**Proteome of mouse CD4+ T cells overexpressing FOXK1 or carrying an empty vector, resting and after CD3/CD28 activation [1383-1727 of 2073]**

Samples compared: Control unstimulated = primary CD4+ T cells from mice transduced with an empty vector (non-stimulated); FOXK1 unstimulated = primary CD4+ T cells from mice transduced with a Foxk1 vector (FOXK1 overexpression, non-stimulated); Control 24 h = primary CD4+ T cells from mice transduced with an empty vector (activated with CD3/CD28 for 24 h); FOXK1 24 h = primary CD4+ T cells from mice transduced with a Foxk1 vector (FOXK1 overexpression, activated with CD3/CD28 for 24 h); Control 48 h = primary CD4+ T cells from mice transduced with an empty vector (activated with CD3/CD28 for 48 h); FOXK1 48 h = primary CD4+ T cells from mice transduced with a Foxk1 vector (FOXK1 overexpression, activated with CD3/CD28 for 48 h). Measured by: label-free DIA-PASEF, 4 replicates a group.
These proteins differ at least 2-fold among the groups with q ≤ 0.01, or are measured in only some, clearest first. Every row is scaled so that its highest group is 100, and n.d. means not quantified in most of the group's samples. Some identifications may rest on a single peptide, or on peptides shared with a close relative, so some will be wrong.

Gene	Protein	Control unstimulated	FOXK1 unstimulated	Control 24 h	FOXK1 24 h	Control 48 h	FOXK1 48 h
Bicral	BRD4-interacting chromatin-remodeling complex-associated protein-like	100	82	41	53	53	59
Lbr	Delta(14)-sterol reductase LBR	100	87	86	62	66	43
Psmc3ip	Homologous-pairing protein 2 homolog	100	88	43	49	31	35
Q91WE4	UPF0729 protein C18orf32 homolog	50	47	95	94	100	73
Tbc1d4	TBC1 domain family member 4	62	80	100	95	61	47
Dctn3	Dynactin subunit 3	100	76	61	53	49	32
Dmac2	Distal membrane-arm assembly complex protein 2	49	46	75	83	100	87
Fdx2	Ferredoxin-2, mitochondrial	59	47	85	77	100	85
Igf2bp2	Insulin-like growth factor 2 mRNA-binding protein 2	31	n.d.	28	41	52	100
Tspan3	Tetraspanin-3	34	39	79	94	98	100
Cst3	Cystatin-C	43	45	46	58	77	100
Esrra	Estrogen related receptor, alpha	22	24	47	63	50	100
Ube2e3	Ubiquitin-conjugating enzyme E2 E3	100	64	56	34	18	30
Fbxo33	F-box only protein 33	44	39	68	81	89	100
Tomm22	Mitochondrial import receptor subunit TOM22 homolog	36	47	77	86	100	65
Gnptab	N-acetylglucosamine-1-phosphotransferase subunits alpha/beta	53	47	93	55	100	66
Ifnar2	Interferon alpha/beta receptor 2	100	86	55	30	23	22
Atp13a3	Polyamine-transporting ATPase 13A3	49	50	64	76	85	100
Adck1	AarF domain-containing protein kinase 1	61	49	100	93	99	99
Gan	Gigaxonin	49	52	80	88	77	100
Kif1c	Kinesin-like protein KIF1C	41	55	39	56	66	100
Ing1	Inhibitor of growth protein 1	100	79	61	44	37	50
Ndufb6	NADH dehydrogenase [ubiquinone] 1 beta subcomplex subunit 6	55	49	85	86	100	98
Fgr	Tyrosine-protein kinase Fgr	63	100	51	97	47	86
Napsa	Napsin-A	43	39	69	30	100	33
H2bc18	Histone H2B type 2-B	47	100	35	16	15	12
Galm	Galactose mutarotase	100	99	74	99	48	73
Mthfd2	Bifunctional methylenetetrahydrofolate dehydrogenase/cyclohydrolase, mitochondrial	59	49	87	64	100	62
Cinp	Cyclin-dependent kinase 2-interacting protein	42	48	64	79	67	100
Gtpbp2	GTP-binding protein 2	91	100	52	54	48	56
Xaf1	XIAP-associated factor 1	63	100	44	33	27	32
Dock5	Dedicator of cytokinesis protein 5	44	41	42	49	75	100
Ube2n	Ubiquitin-conjugating enzyme E2 N	100	97	61	68	47	46
Tnik	Traf2 and NCK-interacting protein kinase	92	100	63	89	45	86
Igf1r	Insulin-like growth factor 1 receptor	92	78	100	65	55	34
Unc93b1	Protein unc-93 homolog B1	100	90	52	38	49	37
Gpat4	Glycerol-3-phosphate acyltransferase 4	50	56	84	80	100	97
Soat2	Sterol O-acyltransferase 2	100	84	79	50	60	41
Rgs19	GAIP/RGS19 short isoform	100	77	55	43	38	48
Csnk1g2	Casein kinase I isoform gamma-2	91	100	50	54	40	43
Rab39a	Ras-related protein Rab-39A	17	n.d.	41	48	100	n.d.
Sord	Sorbitol dehydrogenase	100	94	84	59	84	39
Prodh	Proline dehydrogenase 1, mitochondrial	44	42	86	64	100	55
Dnajc25	DnaJ homolog subfamily C member 25	n.d.	32	70	88	92	100
Srgn	Serglycin	78	92	80	56	100	37
Usp42	Ubiquitin carboxyl-terminal hydrolase 42	54	46	93	96	98	100
Ubl3	Ubiquitin-like protein 3	45	55	53	67	72	100
Trmt61a	tRNA (adenine(58)-N(1))-methyltransferase catalytic subunit TRMT61A	49	50	71	86	76	100
Gfra2	GDNF family receptor alpha-2	n.d.	16	n.d.	51	n.d.	100
Rnf170	E3 ubiquitin-protein ligase RNF170	41	55	72	84	85	100
Ado	2-aminoethanethiol dioxygenase	45	49	63	80	79	100
Nrp1	Neuropilin-1	45	87	61	100	62	85
H2az1/H2az2	Histone H2A.Z	100	82	79	64	56	41
Urgcp	Up-regulator of cell proliferation	49	73	72	81	92	100
Nfkbia	NF-kappa-B inhibitor alpha	44	55	100	76	96	55
Tpp1	Tripeptidyl-peptidase 1	98	100	47	79	71	99
Tor2a	Torsin-2A	48	56	70	93	100	89
Gpat3	Glycerol-3-phosphate acyltransferase 3	42	98	52	87	55	100
Birc5	Baculoviral IAP repeat-containing protein 5	80	100	49	60	43	40
Rpl38	Large ribosomal subunit protein eL38	55	44	78	84	94	100
Spp2	Secreted phosphoprotein 24	96	100	75	41	89	46
9930111J21Rik2	RIKEN cDNA 9930111J21 gene 2	100	66	49	44	45	35
Clec2i	C-type lectin domain family 2, member i	n.d.	n.d.	25	31	100	80
N4bp2l1	NEDD4-binding protein 2-like 1	100	98	54	58	45	36
Lrp8	Low-density lipoprotein receptor-related protein 8	n.d.	n.d.	40	53	76	100
Prdx2	Peroxiredoxin-2	100	85	63	52	52	33
Specc1l	Cytospin-A	46	40	80	78	82	100
Ube2d1	Ubiquitin-conjugating enzyme E2 D1	100	93	80	64	55	29
Pmf1	Polyamine-modulated factor 1	100	89	66	57	64	38
Abhd16a	Phosphatidylserine lipase ABHD16A	55	47	89	77	100	76
Yod1	Ubiquitin thioesterase OTU1	39	40	70	89	73	100
Mrps17	Small ribosomal subunit protein uS17m	46	42	71	68	100	79
Ccdc43	Coiled-coil domain-containing protein 43	100	98	73	69	57	44
Itgb3bp	Centromere protein R	100	84	95	68	77	33
Ubn1	Ubinuclein-1	100	94	50	50	48	52
Rnf19b	RBR-type E3 ubiquitin transferase	n.d.	n.d.	47	49	100	84
Arrdc1	Arrestin domain-containing protein 1	85	100	60	66	48	66
Tet2	Methylcytosine dioxygenase TET2	42	45	84	100	73	86
Relch	RAB11-binding protein RELCH	53	65	48	67	58	100
Abtb2	Ankyrin repeat and BTB/POZ domain-containing protein 2	41	39	40	61	58	100
Zfp825	Zinc finger protein 825	100	70	65	48	59	45
Necap2	Adaptin ear-binding coat-associated protein 2	100	100	65	60	54	36
Irgq	Immunity-related GTPase family Q protein	100	81	68	52	46	32
Haus7	HAUS augmin-like complex subunit 7	100	85	64	45	62	47
Lats1	Serine/threonine-protein kinase LATS1	45	43	79	89	100	83
Grin3b	Glutamate receptor	100	54	65	34	48	32
Pdcd2l	Programmed cell death protein 2-like	52	42	67	81	82	100
Pde6d	Retinal rod rhodopsin-sensitive cGMP 3',5'-cyclic phosphodiesterase subunit delta	61	100	41	76	41	57
Q8K207	Uncharacterized protein C1orf21 homolog	100	98	47	38	32	n.d.
Asf1b	Histone chaperone ASF1B	88	100	50	48	40	35
Dna2	DNA replication ATP-dependent helicase/nuclease DNA2	45	51	54	64	100	85
Ccdc82	Coiled-coil domain-containing protein 82	100	92	49	57	54	48
Tgoln1	Trans-Golgi network integral membrane protein 1	41	38	89	76	100	79
mt-Nd3	NADH-ubiquinone oxidoreductase chain 3	42	48	77	57	100	58
Klc3	Kinesin light chain 3	94	100	50	61	51	68
Klrk1	NKG2-D type II integral membrane protein	39	37	70	66	100	63
Idua	Alpha-L-iduronidase	100	96	49	47	61	38
Camsap1	Calmodulin-regulated spectrin-associated protein 1	43	53	63	89	73	100
Tm2d3	TM2 domain-containing protein 3	40	36	100	72	89	55
Aimp2	Aminoacyl tRNA synthase complex-interacting multifunctional protein 2	49	62	68	91	90	100
Spice1	Spindle and centriole-associated protein 1	85	100	55	60	54	43
Afg2b	ATPase family gene 2 protein homolog B	45	55	63	83	69	100
Pecr	Peroxisomal trans-2-enoyl-CoA reductase	56	43	100	69	92	49
Btf3l4	Transcription factor BTF3 homolog 4	100	91	66	65	48	53
Camsap2	Calmodulin-regulated spectrin-associated protein 2	27	58	56	70	63	100
Spata13	Spermatogenesis associated 13	100	87	51	49	53	56
Rab19	Ras-related protein Rab-19	100	95	64	49	69	64
Gpr180	Integral membrane protein GPR180	39	47	62	67	79	100
Hsd17b11	Estradiol 17-beta-dehydrogenase 11	67	65	79	55	100	47
Plekhf1	Pleckstrin homology domain-containing family F member 1	100	80	62	50	38	42
Psmb8	Proteasome subunit beta type-8	100	95	72	68	57	44
Tuba1a	Tubulin alpha-1A chain	100	78	74	50	48	33
Znf652	Zinc finger protein 652	66	100	29	n.d.	26	51
Cox5b	Cytochrome c oxidase subunit 5B, mitochondrial	90	75	98	77	100	48
Map3k5	Mitogen-activated protein kinase kinase kinase 5	100	95	48	48	51	63
Ssna1	Microtubule nucleation factor SSNA1	100	85	45	44	46	32
Mtf1	Metal regulatory transcription factor 1	31	51	50	66	65	100
Efemp1	EGF-containing fibulin-like extracellular matrix protein 1	100	85	89	56	63	41
Metap1d	Methionine aminopeptidase 1D, mitochondrial	38	52	87	86	100	78
Yipf1	Protein YIPF1	43	49	77	84	82	100
Cuta	Protein CutA	76	100	42	46	39	42
Nbr1	Next to BRCA1 gene 1 protein	48	39	61	84	93	100
Ptprs	Receptor-type tyrosine-protein phosphatase S	48	54	61	100	50	73
Klhl42	Kelch-like protein 42	33	40	64	71	69	100
Psma7	Proteasome subunit alpha type-7	100	91	82	70	65	46
Ndufb11	NADH dehydrogenase [ubiquinone] 1 beta subcomplex subunit 11, mitochondrial	100	62	100	36	46	22
Ccl3	C-C motif chemokine 3	n.d.	n.d.	44	37	100	31
Ugcg	Ceramide glucosyltransferase	49	57	81	57	100	65
Mpzl2	Myelin protein zero-like protein 2	n.d.	n.d.	55	100	44	40
Als2cl	ALS2 C-terminal like	80	100	31	49	n.d.	47
Ahsg	Alpha-2-HS-glycoprotein	100	73	75	47	59	20
Zfyve27	Protrudin	43	51	61	68	90	100
Dus1l	tRNA-dihydrouridine(16/17) synthase [NAD(P)(+)]-like	48	54	65	83	72	100
Sgsh	Heparan N-sulfatase	100	85	81	57	61	44
Pomp	Proteasome maturation protein	n.d.	30	77	93	100	82
Mtrf1	Peptide chain release factor 1, mitochondrial	52	44	64	67	100	91
Pigx	GPI alpha-1,4-mannosyltransferase I, stabilizing subunit	49	55	72	77	88	100
Sytl3	Synaptotagmin-like protein 3	n.d.	n.d.	31	28	85	100
Lcat	Phosphatidylcholine-sterol acyltransferase	85	68	100	58	76	37
Nek1	Serine/threonine-protein kinase Nek1	86	100	39	63	40	69
Arl5c	ADP-ribosylation factor-like protein 5C	100	76	80	47	36	16
Atp11a	Phospholipid-transporting ATPase IH	39	42	70	68	86	100
Degs1	Sphingolipid delta(4)-desaturase DES1	46	41	75	67	100	83
H1-3	Histone H1.3	100	86	87	68	67	43
Tmem41a	Transmembrane protein 41A	46	54	75	74	100	93
Lyz1	Lysozyme C-1	100	88	48	26	34	13
Rhoa	Transforming protein RhoA	100	96	67	74	61	48
Comp	Cartilage oligomeric matrix protein	100	81	97	63	81	44
Nat9	Alpha/beta-tubulin-N-acetyltransferase 9	46	46	72	82	87	100
Serinc3	Serine incorporator 3	75	86	40	70	78	100
Phc3	Polyhomeotic 3	100	71	57	51	40	39
Pxmp4	Peroxisomal membrane protein 4	100	76	77	50	61	35
Nrn1	Neuritin	40	43	74	100	53	54
Cdk8	Cyclin-dependent kinase 8	19	51	74	71	93	100
Ssr4	Translocon-associated protein subunit delta	48	48	85	75	100	68
Sema4c	Semaphorin-4C	37	39	82	100	84	55
Rpusd3	Mitochondrial mRNA pseudouridine synthase Rpusd3	51	49	66	66	100	75
Tdrp	Testis development-related protein	95	100	36	50	n.d.	n.d.
Crtc1	CREB-regulated transcription coactivator 1	100	85	78	62	50	36
Pdf	Peptide deformylase, mitochondrial	41	32	86	60	100	51
Adh5	Alcohol dehydrogenase class-3	100	91	62	51	49	48
Cdc34	Ubiquitin-conjugating enzyme E2 R1	50	48	91	100	98	80
Myo10	Unconventional myosin-X	n.d.	n.d.	29	42	40	100
Pomt2	Protein O-mannosyl-transferase 2	38	52	85	74	93	100
Kmt5c	Histone-lysine N-methyltransferase KMT5C	100	96	81	61	67	43
Tmem192	Transmembrane protein 192	91	80	100	67	71	50
Higd1a	HIG1 domain family member 1A, mitochondrial	41	53	64	85	87	100
Dus2	tRNA-dihydrouridine(20) synthase [NAD(P)+]-like	44	47	72	77	89	100
Tspo	Translocator protein	100	75	86	51	62	32
Sppl2a	Signal peptide peptidase-like 2A	47	38	52	58	62	100
Btla	B- and T-lymphocyte attenuator	59	65	100	59	72	47
Atp6v0a1	V-type proton ATPase 116 kDa subunit a 1	50	47	68	68	100	71
Pxn	Paxillin	76	100	47	73	62	99
Pcna	Proliferating cell nuclear antigen	99	100	66	67	58	40
Dpy19l3	Protein C-mannosyl-transferase DPY19L3	52	45	79	77	83	100
Scd1	Acyl-CoA desaturase 1	42	54	45	54	60	100
Nutf2	Nuclear transport factor 2	86	100	65	63	61	41
Dcaf15	DDB1- and CUL4-associated factor 15	46	39	83	78	82	100
Lxn	Latexin	71	100	49	65	54	88
Stard5	StAR-related lipid transfer protein 5	60	100	47	55	47	62
Abhd14b	Abhydrolase domain containing 14b	100	80	43	44	51	38
Gns	N-acetylglucosamine-6-sulfatase	100	89	82	60	66	44
Alkbh1	Nucleic acid dioxygenase ALKBH1	37	37	58	63	92	100
Cnrip1	CB1 cannabinoid receptor-interacting protein 1	100	77	94	45	72	37
Slc9a8	Sodium/hydrogen exchanger 8	44	47	75	76	81	100
Spin4	Spindlin-4	41	54	100	97	86	80
Ppfibp1	Liprin-beta-1	49	45	72	80	77	100
Cln3	Battenin	29	n.d.	73	77	78	100
Slc35d2	Nucleotide sugar transporter SLC35D2	n.d.	27	37	44	100	70
Raly	RNA-binding protein Raly	100	84	75	62	54	40
Hgfac	Hepatocyte growth factor activator serine protease	64	49	100	65	78	58
Dnaja3	DnaJ homolog subfamily A member 3, mitochondrial	52	50	88	83	100	70
Gtf2h2	General transcription factor IIH subunit 2	50	59	75	79	91	100
Mul1	Mitochondrial ubiquitin ligase activator of NFKB 1	n.d.	32	62	72	77	100
Hdac8	Histone deacetylase 8	99	100	67	58	50	53
Ndufb8	NADH dehydrogenase [ubiquinone] 1 beta subcomplex subunit 8, mitochondrial	49	55	75	73	100	56
Galnt4	Polypeptide N-acetylgalactosaminyltransferase 4	41	46	82	74	100	71
Fastk	Fas-activated serine/threonine kinase	n.d.	37	50	92	59	100
Rad51d	DNA repair protein RAD51 homolog 4	39	49	60	75	70	100
Trbv19	T cell receptor beta, variable 19	100	92	72	59	51	45
Taf8	Transcription initiation factor TFIID subunit 8	100	86	78	66	62	40
Ctdsp1	Carboxy-terminal domain RNA polymerase II polypeptide A small phosphatase 1	100	58	61	43	54	48
Thnsl1	Threonine synthase-like 1	36	45	56	83	90	100
1110059E24Rik	RIKEN cDNA 1110059E24 gene	43	51	53	69	74	100
Ttc32	Tetratricopeptide repeat protein 32	100	97	n.d.	67	40	33
Slc4a10	Sodium-driven chloride bicarbonate exchanger	21	27	n.d.	60	100	n.d.
Afap1	Actin filament-associated protein 1	n.d.	n.d.	n.d.	50	33	100
Clta	Clathrin light chain	100	95	87	70	55	39
Midn	Midnolin	40	46	68	91	84	100
Ogfod1	Prolyl 3-hydroxylase OGFOD1	46	56	50	74	79	100
Angptl2	Angiopoietin-related protein 2	n.d.	n.d.	44	80	35	100
Rnf220	Ring finger protein 220	100	84	62	58	63	44
Mtfr1	Mitochondrial fission regulator 1	49	32	64	69	75	100
Gabpa	GA-binding protein alpha chain	100	91	76	67	58	46
Tnks1bp1	182 kDa tankyrase-1-binding protein	96	100	55	69	43	49
Gm45837	Phosphodiesterase	44	100	31	41	n.d.	n.d.
Cmip	C-Maf-inducing protein	51	48	67	58	100	95
Sec61g	Protein transport protein Sec61 subunit gamma	48	55	79	81	100	48
Jund	Transcription factor JunD	63	48	95	88	100	57
Dgat1	Diacylglycerol O-acyltransferase 1	37	100	49	72	52	61
Galt	Galactose-1-phosphate uridylyltransferase	74	100	50	69	49	68
Crip2	Cysteine-rich protein 2	31	26	47	80	85	100
L3mbtl3	Lethal(3)malignant brain tumor-like protein 3	100	88	88	69	58	48
Aldh6a1	Methylmalonate-semialdehyde/malonate-semialdehyde dehydrogenase [acylating], mitochondrial	95	100	77	49	54	44
Man1a2	Mannosyl-oligosaccharide 1,2-alpha-mannosidase IB	63	49	89	71	100	78
Ufm1	Ubiquitin-fold modifier 1	100	91	69	71	48	38
Calhm6	Calcium homeostasis modulator protein 6	88	100	59	67	34	42
Cox18	Cytochrome c oxidase assembly protein COX18, mitochondrial	37	43	48	85	90	100
S100a10	Protein S100-A10	100	87	49	36	65	46
Snx16	Sorting nexin-16	n.d.	44	49	85	58	100
Lpp	Lipoma-preferred partner homolog	61	60	49	64	69	100
Btd	Biotinidase	100	84	69	58	60	47
Polr2d	DNA-directed RNA polymerase II subunit RPB4	96	100	79	62	58	33
Ormdl3	ORM1-like protein 3	43	40	72	71	98	100
Entpd6	Ectonucleoside triphosphate diphosphohydrolase 6	52	49	89	84	83	100
Lmna	Prelamin-A/C	42	31	46	27	100	48
Prelid1	PRELI domain-containing protein 1, mitochondrial	57	45	90	94	100	86
Nfic	Nuclear factor 1 C-type	100	81	79	48	38	n.d.
Ndufaf3	NADH dehydrogenase [ubiquinone] 1 alpha subcomplex assembly factor 3	52	43	86	93	100	93
Gnb2	Guanine nucleotide-binding protein G(I)/G(S)/G(T) subunit beta-2	100	88	59	56	43	42
Thap4	Peroxynitrite isomerase THAP4	43	75	66	81	58	100
Gas2	Growth arrest-specific protein 2	100	84	98	70	94	37
Ctsl	Procathepsin L	100	93	69	66	59	46
Pak6	Serine/threonine-protein kinase PAK 6	n.d.	n.d.	n.d.	56	31	100
Uevld	Ubiquitin-conjugating enzyme E2 variant 3	100	81	83	59	83	44
Prkci	Protein kinase C iota type	46	47	66	87	77	100
Usp33	Ubiquitin carboxyl-terminal hydrolase 33	37	48	77	93	98	100
Dph6	Diphthine--ammonia ligase	45	48	84	88	100	90
H2-M3	Histocompatibility 2, M region locus 3	95	86	100	68	95	50
H2-DMb1	Class II histocompatibility antigen, M beta 1 chain	46	35	46	n.d.	100	37
Clcn7	H(+)/Cl(-) exchange transporter 7	71	79	100	91	19	n.d.
Il2	Interleukin-2	n.d.	n.d.	95	56	100	74
Mutyh	Adenine DNA glycosylase	100	90	41	31	45	43
Mospd3	Motile sperm domain-containing protein 3	48	63	66	67	100	92
Tmem120b	Transmembrane protein 120B	n.d.	36	58	48	100	97
Fxn	Frataxin, mitochondrial	94	93	97	60	100	44
Sco1	Protein SCO1 homolog, mitochondrial	54	41	73	73	100	90
Rbms2	RNA-binding motif, single-stranded-interacting protein 2	51	49	63	63	100	67
Rnf187	E3 ubiquitin-protein ligase RNF187	n.d.	36	78	89	99	100
Glipr1	Glioma pathogenesis-related protein 1	51	47	76	65	100	73
Dnlz	DNL-type zinc finger protein	53	41	69	73	83	100
Slc7a6	Y+L amino acid transporter 2	45	49	93	67	100	60
Mdm1	Nuclear protein MDM1	91	100	63	69	44	71
Mug1	Murinoglobulin-1	77	60	100	66	75	47
Ggt7	Glutathione hydrolase 7	45	44	65	51	100	93
Atf6b	Cyclic AMP-dependent transcription factor ATF-6 beta	41	46	100	98	93	71
Gna11	Guanine nucleotide-binding protein subunit alpha-11	49	67	78	88	86	100
Serpinf1	Pigment epithelium-derived factor	77	67	100	61	70	49
Rpl35	Large ribosomal subunit protein uL29	51	42	85	88	100	75
Faap24	Fanconi anemia core complex-associated protein 24	n.d.	43	66	87	89	100
Eif2ak4	eIF-2-alpha kinase GCN2	46	72	48	69	70	100
Dtl	Denticleless protein homolog	43	56	66	75	88	100
Ikzf4	Zinc finger protein Eos	60	44	52	66	53	100
Ctsc	Dipeptidyl peptidase 1	100	83	86	60	61	37
Mtnd4	NADH-ubiquinone oxidoreductase chain 4	47	55	80	73	100	96
Rhbdd2	Rhomboid domain-containing protein 2	n.d.	28	55	66	68	100
Slc30a9	Proton-coupled zinc antiporter SLC30A9, mitochondrial	44	54	79	80	100	100
Proser1	Proline and serine-rich protein 1	42	67	67	95	100	94
Rab6b	Ras-related protein Rab-6B	93	83	100	64	95	49
Slc25a25	Mitochondrial adenyl nucleotide antiporter SLC25A25	36	57	84	87	100	81
Rnf7	RING-box protein 2	49	62	84	100	94	88
Cercam	Inactive glycosyltransferase 25 family member 3	n.d.	n.d.	48	44	100	86
Acsl6	Long-chain-fatty-acid--CoA ligase 6	50	56	58	43	100	60
Selenow	Selenoprotein W	94	100	68	n.d.	39	n.d.
Itpkc	Inositol-trisphosphate 3-kinase C	31	53	78	100	68	95
Fam110a	Protein FAM110A	30	46	42	71	54	100
Mbd4	Methyl-CpG-binding domain protein 4	100	74	n.d.	n.d.	39	n.d.
Mis12	Protein MIS12 homolog	100	97	68	67	63	46
Slc35a3	UDP-N-acetylglucosamine transporter	49	54	79	87	95	100
Trbc1	T cell receptor beta, constant region 1	100	91	73	61	49	58
Jun	Transcription factor Jun	n.d.	35	60	97	46	100
Fam78a	Protein FAM78A	100	85	50	49	45	52
Ahi1	Abelson helper integration site 1	n.d.	n.d.	n.d.	37	19	100
Rhoh	Rho-related GTP-binding protein RhoH	100	87	58	63	46	53
Tom1	Target of Myb1 membrane trafficking protein	66	100	50	88	77	99
Upp1	Uridine phosphorylase 1	n.d.	n.d.	n.d.	39	59	100
Taf1d	TATA box-binding protein-associated factor RNA polymerase I subunit D	67	59	100	59	75	25
Prdx1	Peroxiredoxin-1	100	86	84	69	61	42
Rundc3b	RUN domain-containing protein 3B	n.d.	100	n.d.	41	n.d.	39
Ccdc15	Coiled-coil domain-containing protein 15	95	100	56	76	31	n.d.
Cnih4	Protein cornichon homolog 4	25	48	42	47	100	78
Rdh13	Retinol dehydrogenase 13	51	49	72	75	87	100
Lat2	Linker for activation of T-cells family member 2	n.d.	n.d.	n.d.	34	100	n.d.
Ttyh3	Protein tweety homolog 3	71	98	67	89	50	100
Senp2	Sentrin-specific protease 2	n.d.	42	51	83	60	100
Hacd2	Very-long-chain (3R)-3-hydroxyacyl-CoA dehydratase 2	49	45	100	79	77	73
Trbv1	T cell receptor beta, variable 1	100	68	44	25	24	n.d.
Nid1	Nidogen-1	100	61	45	30	51	31
Ppic	Peptidyl-prolyl cis-trans isomerase C	58	44	84	78	100	97
Nr4a1	Nuclear receptor subfamily 4 group A member 1	n.d.	n.d.	100	70	47	45
Atg13	Autophagy-related protein 13	100	67	65	48	42	27
Zdhhc3	Palmitoyltransferase ZDHHC3	37	54	67	92	94	100
Filip1l	Filamin A interacting protein 1-like	100	70	64	45	77	48
Hba	Hemoglobin subunit alpha	75	48	100	60	57	20
Peli1	E3 ubiquitin-protein ligase pellino homolog 1	60	49	81	100	84	95
Ndufab1	Acyl carrier protein, mitochondrial	48	67	85	87	100	98
Ube2a	Ubiquitin-conjugating enzyme E2 A	100	93	92	79	70	42
Rnaset2b	Ribonuclease T2B	100	91	49	63	75	62
Vma21	Vacuolar ATPase assembly integral membrane protein Vma21	54	60	100	66	60	22
Crtam	Cytotoxic and regulatory T-cell molecule	n.d.	n.d.	71	66	100	51
Tubb5	Tubulin beta-5 chain	100	94	70	62	61	45
Fkbp1a	Peptidyl-prolyl cis-trans isomerase FKBP1A	98	100	61	72	56	48
Tmem50a	Transmembrane protein 50A	38	35	83	55	100	64
Ghitm	Growth hormone-inducible transmembrane protein	55	56	100	76	89	48
Sepsecs	O-phosphoseryl-tRNA(Sec) selenium transferase	100	53	68	48	36	52
Dnajb9	DnaJ homolog subfamily B member 9	n.d.	41	72	74	100	68
Gorasp1	Golgi reassembly-stacking protein 1	41	49	64	64	78	100
Txn2	Thioredoxin, mitochondrial	56	46	90	81	100	55
H1f10	H1 histone family, member X	100	69	59	49	33	n.d.
Tasor2	Protein TASOR 2	51	50	78	85	100	99
Zbtb7b	Zinc finger and BTB domain-containing protein 7B	57	72	52	80	49	100
Aplp2	Amyloid beta (A4) precursor-like protein 2	42	48	92	78	100	81
Mrpl30	Large ribosomal subunit protein uL30m	47	49	74	63	100	88
Nudt4	Diphosphoinositol polyphosphate phosphohydrolase 2	85	100	50	63	42	54
Abcb6	ATP-binding cassette sub-family B member 6	49	47	84	68	100	63
Gatc	Glutamyl-tRNA(Gln) amidotransferase subunit C, mitochondrial	41	48	72	72	100	62
Tnfrsf14	Tumor necrosis factor receptor superfamily, member 14 (herpesvirus entry mediator)	68	100	45	44	28	n.d.
Amd2/Amd1	S-adenosylmethionine decarboxylase proenzyme 2	n.d.	46	89	100	89	97
Plscr1	Phospholipid scramblase 1	32	28	100	60	63	32
Mmgt2	Membrane magnesium transporter 2	34	51	65	60	100	77
Lpin1	Phosphatidate phosphatase LPIN1	100	56	54	34	47	41
Calm1/Calm2/Calm3	Calmodulin-1	100	99	70	66	57	49
Gtf2a2	Transcription initiation factor IIA subunit 2	100	96	89	73	64	38
Ccdc61	Centrosomal protein CCDC61	92	100	75	61	48	65
Ube2d3	Ubiquitin-conjugating enzyme E2 D3	100	98	80	64	46	33